Plasma phospholipids, cholesteryl esters and diacylglycerols in Beagle dogs before and after short-term prednisolone or long-term tetracosactide

Fasting blood plasma was collected from Beagle dogs before and after two ways of producing glucocorticoid excess. One group received oral prednisolone, a synthetic glucocorticoid, for three days. A separate group received a continuous subcutaneous infusion of tetracosactide for 25 weeks; this synthetic ACTH fragment drives the adrenal glands to secrete cortisol and models Cushing's syndrome. Phospholipid, ether lipid, cholesteryl ester and diacylglycerol species were quantified by targeted LC-MS/MS with internal standards.

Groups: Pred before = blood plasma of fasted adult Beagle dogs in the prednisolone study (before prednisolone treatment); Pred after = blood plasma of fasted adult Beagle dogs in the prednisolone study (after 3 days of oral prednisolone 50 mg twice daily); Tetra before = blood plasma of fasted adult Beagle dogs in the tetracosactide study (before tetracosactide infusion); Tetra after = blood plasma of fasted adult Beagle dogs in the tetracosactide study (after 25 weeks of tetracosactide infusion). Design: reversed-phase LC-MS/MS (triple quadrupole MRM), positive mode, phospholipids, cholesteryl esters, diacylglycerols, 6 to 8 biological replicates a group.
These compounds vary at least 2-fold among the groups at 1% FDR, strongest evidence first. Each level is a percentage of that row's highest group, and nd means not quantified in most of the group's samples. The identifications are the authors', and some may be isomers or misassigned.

• PC P-34:1: Pred before = 70, Pred after = 64, Tetra before = 100, Tetra after = 28
• LPC 19:0: Pred before = 100, Pred after = 43, Tetra before = 67, Tetra after = 28
• PC P-30:0: Pred before = 92, Pred after = 93, Tetra before = 100, Tetra after = 32
• PI 40:5: Pred before = 74, Pred after = 30, Tetra before = 100, Tetra after = 58
• LPC 20:5: Pred before = 14, Pred after = 100, Tetra before = 21, Tetra after = 26
• PI 38:3: Pred before = 63, Pred after = 24, Tetra before = 41, Tetra after = 100
• PI 38:5: Pred before = 100, Pred after = 40, Tetra before = 99, Tetra after = 42
• PE 34:1: Pred before = 30, Pred after = 100, Tetra before = 27, Tetra after = 18
• PC P-32:0: Pred before = 68, Pred after = 100, Tetra before = 81, Tetra after = 43
• PC O-32:0: Pred before = 63, Pred after = 100, Tetra before = 60, Tetra after = 33
• PC 39:5: Pred before = 70, Pred after = 40, Tetra before = 100, Tetra after = 37
• PC 40:4: Pred before = 86, Pred after = 59, Tetra before = 100, Tetra after = 32
• PI 38:4: Pred before = 100, Pred after = 46, Tetra before = 85, Tetra after = 55
• PI 36:4: Pred before = 100, Pred after = 44, Tetra before = 72, Tetra after = 45
• PI 36:3: Pred before = 100, Pred after = 39, Tetra before = 76, Tetra after = 85
• PC P-36:4: Pred before = 76, Pred after = 85, Tetra before = 100, Tetra after = 38
• PC P-34:3: Pred before = 82, Pred after = 71, Tetra before = 100, Tetra after = 41
• PC 38:3: Pred before = 51, Pred after = 38, Tetra before = 53, Tetra after = 100
• PC P-34:2: Pred before = 74, Pred after = 61, Tetra before = 100, Tetra after = 40
• PC 37:4: Pred before = 100, Pred after = 59, Tetra before = 92, Tetra after = 43
• PC O-36:4: Pred before = 80, Pred after = 92, Tetra before = 100, Tetra after = 44
• PE 36:1: Pred before = 47, Pred after = 100, Tetra before = 28, Tetra after = 37
• PC 40:5: Pred before = 58, Pred after = 42, Tetra before = 100, Tetra after = 60
• PC O-36:5: Pred before = 79, Pred after = 94, Tetra before = 100, Tetra after = 45
• PC P-32:1: Pred before = 72, Pred after = 63, Tetra before = 100, Tetra after = 43
• CE 22:5: Pred before = 67, Pred after = 58, Tetra before = 100, Tetra after = 39
• LPC O-20:0: Pred before = 75, Pred after = 66, Tetra before = 100, Tetra after = 46
• PC O-40:5: Pred before = 73, Pred after = 70, Tetra before = 100, Tetra after = 46
• PC P-38:5: Pred before = 66, Pred after = 77, Tetra before = 100, Tetra after = 50
• PC O-32:2: Pred before = 74, Pred after = 54, Tetra before = 100, Tetra after = 47
• LPC 20:3: Pred before = 51, Pred after = 48, Tetra before = 38, Tetra after = 100
• CE 22:4: Pred before = 80, Pred after = 100, Tetra before = 85, Tetra after = 41
• PE 40:6: Pred before = 39, Pred after = 100, Tetra before = 41, Tetra after = 38
• PC O-38:4: Pred before = 80, Pred after = 94, Tetra before = 100, Tetra after = 46
• PC P-36:5: Pred before = 53, Pred after = 100, Tetra before = 95, Tetra after = 45
• CE 20:4: Pred before = 89, Pred after = 67, Tetra before = 100, Tetra after = 41
• LPC O-20:1: Pred before = 75, Pred after = 87, Tetra before = 100, Tetra after = 50
• PI 40:4: Pred before = 100, Pred after = 51, Tetra before = 77, Tetra after = 50
• PC P-36:2: Pred before = 75, Pred after = 65, Tetra before = 100, Tetra after = 48
• PE O-18:1_20:3: Pred before = 77, Pred after = 79, Tetra before = 100, Tetra after = 43
• LPC O-16:0: Pred before = 83, Pred after = 87, Tetra before = 100, Tetra after = 50
• PI 34:2: Pred before = 100, Pred after = 50, Tetra before = 80, Tetra after = 89
• PC 40:6: Pred before = 63, Pred after = 55, Tetra before = 100, Tetra after = 47
• PI 32:1: Pred before = 91, Pred after = 47, Tetra before = 100, Tetra after = 71

Ether and plasmalogen phosphatidylcholines, such as PC P-34:1, PC P-34:2 and PC O-36:4, are at their lowest after 25 weeks of tetracosactide. Several phosphatidylinositols, including PI 38:4, PI 38:5 and PI 36:4, fall to roughly half after prednisolone. The two treatment arms are different dogs, so before-versus-after contrasts within an arm are more meaningful than comparisons between arms.